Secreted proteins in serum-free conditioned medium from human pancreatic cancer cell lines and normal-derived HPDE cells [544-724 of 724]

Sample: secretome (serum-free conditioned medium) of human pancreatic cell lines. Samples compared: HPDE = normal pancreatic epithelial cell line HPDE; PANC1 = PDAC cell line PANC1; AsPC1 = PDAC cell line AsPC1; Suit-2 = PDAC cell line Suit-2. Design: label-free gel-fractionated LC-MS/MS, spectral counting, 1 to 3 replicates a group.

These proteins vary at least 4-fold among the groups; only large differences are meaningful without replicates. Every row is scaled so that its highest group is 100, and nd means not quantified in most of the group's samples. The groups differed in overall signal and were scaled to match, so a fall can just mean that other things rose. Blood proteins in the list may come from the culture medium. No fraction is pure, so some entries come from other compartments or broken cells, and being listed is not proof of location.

| gene | accession | protein name | HPDE | PANC1 | AsPC1 | Suit-2 |
| --- | --- | --- | --- | --- | --- | --- |
| MAN2B1 | O00754 | Lysosomal alpha-mannosidase | 15 | 15 | 100 | 66 |
| ECI1 | P42126 | Enoyl-CoA delta isomerase 1, mitochondrial | 15 | 44 | 100 | 26 |
| TJP2 | Q9UDY2 | Tight junction protein 2 | 8 | nd | 100 | 31 |
| TSPAN8 | P19075 | Tetraspanin-8 | nd | nd | 100 | 10 |
| CGREF1 | Q99674 | Cell growth regulator with EF hand domain protein 1 | 15 | 44 | 100 | 26 |
| CAPRIN1 | Q14444 | Caprin-1 | 16 | 15 | 13 | 100 |
| CTPS1 | P17812 | CTP synthase 1 | 57 | 53 | 13 | 100 |
| PSMD6 | Q15008 | 26S proteasome non-ATPase regulatory subunit 6 | 41 | 38 | 13 | 100 |
| XPO7 | Q9UIA9 | Exportin-7 | 32 | nd | 13 | 100 |
| LARS1 | Q9P2J5 | Leucine--tRNA ligase, cytoplasmic | 24 | 53 | 26 | 100 |
| CDK1/CDK3 | P06493 | Cyclin-dependent kinase 1 | 8 | 8 | 13 | 100 |
| RPL7A | P62424 | Large ribosomal subunit protein eL8 | nd | 46 | 13 | 100 |
| SUMF2 | Q8NBJ7 | Inactive C-alpha-formylglycine-generating enzyme 2 | 24 | 100 | 52 | 32 |
| CYFIP1 | Q7L576 | Cytoplasmic FMR1-interacting protein 1 | 8 | 100 | 91 | 59 |
| CES1/CES1P1 | P23141 | Liver carboxylesterase 1 | 16 | 100 | nd | nd |
| GNAS/GNAL | P63092 | Guanine nucleotide-binding protein G(s) subunit alpha isoforms short | 16 | 100 | 13 | 21 |
| CYB5R2 | Q6BCY4 | NADH-cytochrome b5 reductase 2 | 8 | 100 | 26 | 53 |
| PPIF | P30405 | Peptidyl-prolyl cis-trans isomerase F, mitochondrial | 100 | 8 | nd | 5 |
| SAE1 | Q9UBE0 | SUMO-activating enzyme subunit 1 | 100 | 87 | 13 | 82 |
| GNE | Q9Y223 | Bifunctional UDP-N-acetylglucosamine 2-epimerase/N-acetylmannosamine kinase | nd | nd | 14 | 100 |
| COL6A2 | P12110 | Collagen alpha-2(VI) chain | 9 | 8 | nd | 100 |
| RPL3 | P39023 | Large ribosomal subunit protein uL3 | nd | 8 | 14 | 100 |
| SRSF2/SRSF8 | Q01130 | Serine/arginine-rich splicing factor 2 | 8 | 8 | nd | 100 |
| CLTA | P09496 | Clathrin light chain A | 17 | 64 | 68 | 100 |
| ANXA6 | P08133 | Annexin A6 | nd | 8 | nd | 100 |
| B3GNT2 | Q9NY97 | N-acetyllactosaminide beta-1,3-N-acetylglucosaminyltransferase 2 | nd | 16 | 14 | 100 |
| PACSIN2 | Q9UNF0 | Protein kinase C and casein kinase substrate in neurons protein 2 | 17 | 56 | 27 | 100 |
| STAM | Q92783 | Signal transducing adapter molecule 1 | 18 | 100 | 99 | 63 |
| PIN1/PIN1P1 | Q13526 | Peptidyl-prolyl cis-trans isomerase NIMA-interacting 1 | 9 | 100 | 14 | 63 |
| GNB2 | P62879 | Guanine nucleotide-binding protein G(I)/G(S)/G(T) subunit beta-2 | 22 | 100 | 28 | 23 |
| LIPG | Q9Y5X9 | Endothelial lipase | nd | 100 | nd | 12 |
| RRAS2 | P62070 | Ras-related protein R-Ras2 | 9 | 100 | nd | 6 |
| CFL2 | Q9Y281 | Cofilin-2 | 70 | 100 | nd | 23 |
| VAT1 | Q99536 | Synaptic vesicle membrane protein VAT-1 homolog | 96 | 100 | 57 | 23 |
| NAA10/NAA11 | P41227 | N-alpha-acetyltransferase 10 | 53 | 100 | 14 | 98 |
| UTRN/RNF20 | P46939 | Utrophin | nd | 100 | nd | 6 |
| STAT3 | P40763 | Signal transducer and activator of transcription 3 | 18 | 100 | 14 | 35 |
| SERPINA3 | P01011 | Alpha-1-antichymotrypsin | 88 | 100 | 71 | 6 |
| DNAJC3 | Q13217 | DnaJ homolog subfamily C member 3 | 9 | 34 | 100 | 99 |
| PDLIM5 | Q96HC4 | PDZ and LIM domain protein 5 | 62 | nd | 100 | 12 |
| MAN1B1/ZNF862 | Q9UKM7 | Endoplasmic reticulum mannosyl-oligosaccharide 1,2-alpha-mannosidase | 9 | 42 | 100 | 35 |
| DCBLD2 | Q96PD2 | Discoidin, CUB and LCCL domain-containing protein 2 | 54 | 8 | 100 | 12 |
| DNASE2 | O00115 | Deoxyribonuclease-2-alpha | 18 | 59 | 100 | 47 |
| TNFRSF21 | O75509 | Tumor necrosis factor receptor superfamily member 21 | 9 | 17 | 100 | 99 |
| VEGFA | P15692 | Vascular endothelial growth factor A, long form | 18 | 93 | 100 | 41 |
| HDGFL3 | Q9Y3E1 | Hepatoma-derived growth factor-related protein 3 | 100 | 8 | 14 | nd |
| CST6 | Q15828 | Cystatin-M | 100 | 17 | 14 | 12 |
| RPL7 | P18124 | Large ribosomal subunit protein uL30 | nd | 17 | 29 | 100 |
| EIF3D | O15371 | Eukaryotic translation initiation factor 3 subunit D | 18 | 25 | nd | 100 |
| CRYZ | Q08257 | Quinone oxidoreductase | 98 | 17 | 86 | 100 |
| PFKM | P08237 | ATP-dependent 6-phosphofructokinase, muscle type | nd | 8 | 14 | 100 |
| PHGDH | O43175 | D-3-phosphoglycerate dehydrogenase | 18 | 76 | nd | 100 |
| PSMC3 | P17980 | 26S proteasome regulatory subunit 6A | 54 | 42 | 14 | 100 |
| USP9X | Q93008 | Ubiquitin carboxyl-terminal hydrolase 9X | 100 | 95 | nd | 12 |
| GRPEL1 | Q9HAV7 | GrpE protein homolog 1, mitochondrial | 100 | 17 | 15 | 12 |
| PGLYRP2 | Q96PD5 | N-acetylmuramoyl-L-alanine amidase | 100 | 35 | 15 | 12 |
| RCN3 | Q96D15 | Reticulocalbin-3 | 100 | 17 | 29 | 6 |
| ATXN10 | Q9UBB4 | Ataxin-10 | 28 | 18 | nd | 100 |
| EFTUD2 | Q15029 | 116 kDa U5 small nuclear ribonucleoprotein component | 57 | nd | 15 | 100 |
| RRM1 | P23921 | Ribonucleoside-diphosphate reductase large subunit | 48 | 18 | 15 | 100 |
| NAA25 | Q14CX7 | N-alpha-acetyltransferase 25, NatB auxiliary subunit | 39 | 18 | 15 | 100 |
| CDV3 | Q9UKY7 | Protein CDV3 homolog | 38 | 99 | 15 | 100 |
| PLPBP | O94903 | Pyridoxal phosphate homeostasis protein | 19 | 18 | 61 | 100 |
| TCEA1/TCEA2 | P23193 | Transcription elongation factor A protein 1 | 47 | 9 | nd | 100 |
| CD2AP | Q9Y5K6 | CD2-associated protein | 13 | 9 | nd | 100 |
| PABPC4/PABPC4L | Q13310 | Polyadenylate-binding protein 4 | nd | 9 | nd | 100 |
| PNPO | Q9NVS9 | Pyridoxine-5'-phosphate oxidase | 48 | 9 | 31 | 100 |
| NSUN2 | Q08J23 | RNA cytosine C(5)-methyltransferase NSUN2 | 10 | 9 | 15 | 100 |
| DBN1 | Q16643 | Drebrin | 19 | 81 | 15 | 100 |
| SAFB | Q15424 | Scaffold attachment factor B1 | 38 | 18 | 15 | 100 |
| GRHPR | Q9UBQ7 | Glyoxylate reductase/hydroxypyruvate reductase | 57 | 100 | 15 | 69 |
| RAB10/RAB15 | P61026 | Ras-related protein Rab-10 | 19 | 100 | 15 | nd |
| PDCD6 | O75340 | Programmed cell death protein 6 | 10 | 100 | 62 | 38 |
| SLC16A1 | P53985 | Monocarboxylate transporter 1 | 17 | 100 | nd | nd |
| MCTS1 | Q9ULC4 | Malignant T-cell-amplified sequence 1 | 29 | 100 | 15 | 69 |
| SLK | Q9H2G2 | STE20-like serine/threonine-protein kinase | 48 | 100 | 15 | 19 |
| GNG12 | Q9UBI6 | Guanine nucleotide-binding protein G(I)/G(S)/G(O) subunit gamma-12 | 19 | 100 | 31 | 13 |
| COPS3 | Q9UNS2 | COP9 signalosome complex subunit 3 | 100 | 48 | 16 | 26 |
| GNPDA2 | Q8TDQ7 | Glucosamine-6-phosphate deaminase 2 | 100 | nd | nd | 20 |
| MTPN | P58546 | Myotrophin | 100 | 95 | 16 | 59 |
| HDHD2 | Q9H0R4 | Haloacid dehalogenase-like hydrolase domain-containing protein 2 | 100 | 19 | 32 | 13 |
| EML2 | O95834 | Echinoderm microtubule-associated protein-like 2 | 100 | 38 | nd | 13 |
| SMC4 | Q9NTJ3 | Structural maintenance of chromosomes protein 4 | 20 | nd | nd | 100 |
| PPM1B | O75688 | Protein phosphatase 1B | 10 | 19 | nd | 100 |
| UPF1 | Q92900 | Regulator of nonsense transcripts 1 | 10 | 10 | nd | 100 |
| MCM4 | P33991 | DNA replication licensing factor MCM4 | nd | 19 | nd | 100 |
| FAM20C/FAM20A | Q8IXL6 | Extracellular serine/threonine protein kinase FAM20C | nd | 10 | 49 | 100 |
| CHORDC1 | Q9UHD1 | Cysteine and histidine-rich domain-containing protein 1 | 61 | 96 | 16 | 100 |
| ARHGAP1 | Q07960 | Rho GTPase-activating protein 1 | 32 | 59 | 100 | 14 |
| OPLAH | O14841 | 5-oxoprolinase | nd | 10 | 100 | 82 |
| ARRDC1 | Q8N5I2 | Arrestin domain-containing protein 1 | 10 | nd | 100 | nd |
| EFNB2 | P52799 | Ephrin-B2 | 10 | nd | 100 | 88 |
| OAF | Q86UD1 | Out at first protein homolog | 11 | nd | 100 | 48 |
| MAP2K1 | Q02750 | Dual specificity mitogen-activated protein kinase kinase 1 | 21 | 29 | 100 | 14 |
| ADAM19 | Q9H013 | Disintegrin and metalloproteinase domain-containing protein 19 | 10 | 10 | 100 | 14 |
| MGAT1 | P26572 | Alpha-1,3-mannosyl-glycoprotein 2-beta-N-acetylglucosaminyltransferase | 21 | 10 | 100 | 14 |
| VPS28 | Q9UK41 | Vacuolar protein sorting-associated protein 28 homolog | 10 | 88 | 100 | 7 |
| TWSG1 | Q9GZX9 | Twisted gastrulation protein homolog 1 | 10 | nd | 100 | 95 |
| CLEC3B | P05452 | Tetranectin | 72 | 59 | 100 | 20 |
| LYPD3 | O95274 | Ly6/PLAUR domain-containing protein 3 | 11 | 10 | 100 | nd |
| ACACA | Q13085 | Acetyl-CoA carboxylase 1 | 11 | 100 | nd | 21 |
| CZIB | Q9NWV4 | CXXC motif containing zinc binding protein | 21 | 100 | 34 | 42 |
| CHST14 | Q8NCH0 | Carbohydrate sulfotransferase 14 | nd | 100 | 17 | 90 |
| NRAS | P01111 | GTPase NRas | 11 | 100 | nd | 7 |
| COL7A1 | Q02388 | Collagen alpha-1(VII) chain | 11 | 100 | nd | nd |
| RAB35 | Q15286 | Ras-related protein Rab-35 | 11 | 100 | nd | 14 |
| NCKAP1 | Q9Y2A7 | Nck-associated protein 1 | 11 | 100 | 34 | 48 |
| PRPS1 | P60891 | Ribose-phosphate pyrophosphokinase 1 | 32 | 100 | 17 | 62 |
| ADGRE5 | P48960 | Adhesion G protein-coupled receptor E5 | nd | 100 | 17 | nd |
| SNRPN/SNRPB | P63162 | Small nuclear ribonucleoprotein-associated protein N | 11 | 100 | 51 | 97 |
| C1S | P09871 | Complement C1s subcomponent | nd | 10 | 17 | 100 |
| TBCD | Q9BTW9 | Tubulin-specific chaperone D | 19 | 41 | nd | 100 |
| RECQL | P46063 | ATP-dependent DNA helicase Q1 | 43 | 10 | nd | 100 |
| EIF2S2 | P20042 | Eukaryotic translation initiation factor 2 subunit 2 | 54 | 21 | nd | 100 |
| OGFOD1 | Q8N543 | Prolyl 3-hydroxylase OGFOD1 | 11 | nd | nd | 100 |
| GNPNAT1 | Q96EK6 | Glucosamine 6-phosphate N-acetyltransferase | 99 | 62 | 17 | 100 |
| GUK1 | Q16774 | Guanylate kinase | 100 | nd | 70 | 22 |
| SEPHS1 | P49903 | Selenide, water dikinase 1 | 100 | 11 | 18 | 44 |
| NACA/NACA4P | Q13765 | Nascent polypeptide-associated complex subunit alpha | 100 | 85 | 18 | 73 |
| C1QBP | Q07021 | Complement component 1 Q subcomponent-binding protein, mitochondrial | 100 | 21 | nd | 37 |
| SEC14L2 | O76054 | SEC14-like protein 2 | 100 | 21 | 18 | 44 |
| BUB3 | O43684 | Mitotic checkpoint protein BUB3 | 35 | 56 | 19 | 100 |
| SF3B2 | Q13435 | Splicing factor 3B subunit 2 | 12 | 22 | 38 | 100 |
| RAD50 | Q92878 | DNA repair protein RAD50 | 17 | 11 | 19 | 100 |
| EWSR1 | Q01844 | RNA-binding protein EWS | nd | 44 | 19 | 100 |
| MCM3 | P25205 | DNA replication licensing factor MCM3 | 12 | 11 | 19 | 100 |
| ARHGAP18 | Q8N392 | Rho GTPase-activating protein 18 | 12 | nd | 57 | 100 |
| FKBP5 | Q13451 | Peptidyl-prolyl cis-trans isomerase FKBP5 | 24 | 11 | 75 | 100 |
| IDS | P22304 | Iduronate 2-sulfatase | 12 | 100 | 94 | 38 |
| UBE2Z | Q9H832 | Ubiquitin-conjugating enzyme E2 Z | 23 | 100 | nd | 15 |
| RAB23 | Q9ULC3 | Ras-related protein Rab-23 | nd | 100 | nd | 8 |
| CD46 | P15529 | Membrane cofactor protein | nd | 100 | 94 | 15 |
| PXN | P49023 | Paxillin | nd | 100 | nd | 15 |
| NEU1 | Q99519 | Sialidase-1 | 24 | 100 | nd | 54 |
| HPCAL1/HPCA | P37235 | Hippocalcin-like protein 1 | 17 | 100 | 38 | 15 |
| NHERF1 | O14745 | Na(+)/H(+) exchange regulatory cofactor NHE-RF1 | 17 | 100 | 38 | 85 |
| PTGR1 | Q14914 | Prostaglandin reductase 1 | 82 | 100 | 19 | 69 |
| FHL2 | Q14192 | Four and a half LIM domains protein 2 | nd | 100 | 19 | 38 |
| SNAP23 | O00161 | Synaptosomal-associated protein 23 | nd | 100 | nd | 8 |
| CDC42 | P60953 | Cell division control protein 42 homolog | 47 | 100 | 19 | 46 |
| SLC2A1 | P11166 | Solute carrier family 2, facilitated glucose transporter member 1 | 17 | 100 | nd | nd |
| PDCD10 | Q9BUL8 | Programmed cell death protein 10 | 17 | 100 | nd | 54 |
| MYLK | Q15746 | Myosin light chain kinase, smooth muscle | 100 | 12 | nd | 16 |
| TIPRL | O75663 | TIP41-like protein | 100 | 35 | 20 | 40 |
| CRKL | P46109 | Crk-like protein | 100 | 23 | nd | 48 |
| TSHB | P01222 | Thyrotropin subunit beta | 100 | 12 | 20 | nd |
| ADK | P55263 | Adenosine kinase | 100 | 35 | 20 | 73 |
| NAA50 | Q9GZZ1 | N-alpha-acetyltransferase 50 | 100 | 70 | 20 | 48 |
| TOR4A | Q9NXH8 | Torsin-4A | nd | nd | 100 | 16 |
| ATP6AP1 | Q15904 | V-type proton ATPase subunit S1 | 25 | 94 | 100 | 33 |
| AKR1C1 | Q04828 | Aldo-keto reductase family 1 member C1 | 13 | nd | 100 | 98 |
| SERINC5 | Q86VE9 | Serine incorporator 5 | 13 | 12 | 100 | nd |
| C1QTNF3 | Q9BXJ4 | Complement C1q tumor necrosis factor-related protein 3 | nd | 24 | 100 | 8 |
| PODXL | O00592 | Podocalyxin | 12 | 24 | 100 | nd |
| THBS4 | P35443 | Thrombospondin-4 | nd | 94 | 100 | 16 |
| NCAM1 | P13591 | Neural cell adhesion molecule 1 | 50 | 12 | 100 | 16 |
| GLB1 | P16278 | Beta-galactosidase | 25 | 35 | 100 | 49 |
| GALNT1 | Q10472 | Polypeptide N-acetylgalactosaminyltransferase 1 | 13 | 35 | 100 | 49 |
| PGRMC1 | O00264 | Membrane-associated progesterone receptor component 1 | 31 | 47 | 100 | 25 |
| SGSH | P51688 | N-sulphoglucosamine sulphohydrolase | nd | 24 | 100 | nd |
| VAPA | Q9P0L0 | Vesicle-associated membrane protein-associated protein A | 100 | 71 | 40 | 8 |
| LHPP | Q9H008 | Phospholysine phosphohistidine inorganic pyrophosphate phosphatase | 100 | 36 | 20 | 41 |
| MACROH2A1 | O75367 | Core histone macro-H2A.1 | 100 | nd | 20 | 74 |
| ADA | P00813 | Adenosine deaminase | 100 | 83 | 81 | 25 |
| GBP1 | P32455 | Guanylate-binding protein 1 | 100 | nd | 20 | 33 |
| DTD1 | Q8TEA8 | D-aminoacyl-tRNA deacylase 1 | 100 | 24 | 81 | 66 |
| RGN | Q15493 | Regucalcin | 100 | 24 | 81 | nd |
| PUS7 | Q96PZ0 | Pseudouridylate synthase 7 homolog | 18 | nd | nd | 100 |
| IL6ST | P40189 | Interleukin-6 receptor subunit beta | nd | 36 | 20 | 100 |
| PLAA | Q9Y263 | Phospholipase A-2-activating protein | 13 | nd | nd | 100 |
| RPS2 | P15880 | Small ribosomal subunit protein uS5 | 18 | 12 | nd | 100 |
| UBAP2L | Q14157 | Ubiquitin-associated protein 2-like | 13 | 36 | nd | 100 |
| KHDRBS1/KHDRBS2 | Q07666 | KH domain-containing, RNA-binding, signal transduction-associated protein 1 | nd | 24 | 41 | 100 |
| SORT1 | Q99523 | Sortilin | 13 | nd | nd | 100 |
| PAWR | Q96IZ0 | PRKC apoptosis WT1 regulator protein | nd | 12 | nd | 100 |
| SNRPA | P09012 | U1 small nuclear ribonucleoprotein A | 13 | 60 | 61 | 100 |
| MYG1 | Q9HB07 | MYG1 exonuclease | 63 | 36 | 20 | 100 |
| NMI | Q13287 | N-myc-interactor | nd | 12 | nd | 100 |
| PUF60 | Q9UHX1 | Poly(U)-binding-splicing factor PUF60 | 38 | 12 | 41 | 100 |
| CTSF | Q9UBX1 | Cathepsin F | nd | 12 | nd | 100 |
| RBBP7 | Q16576 | Histone-binding protein RBBP7 | 51 | 24 | 20 | 100 |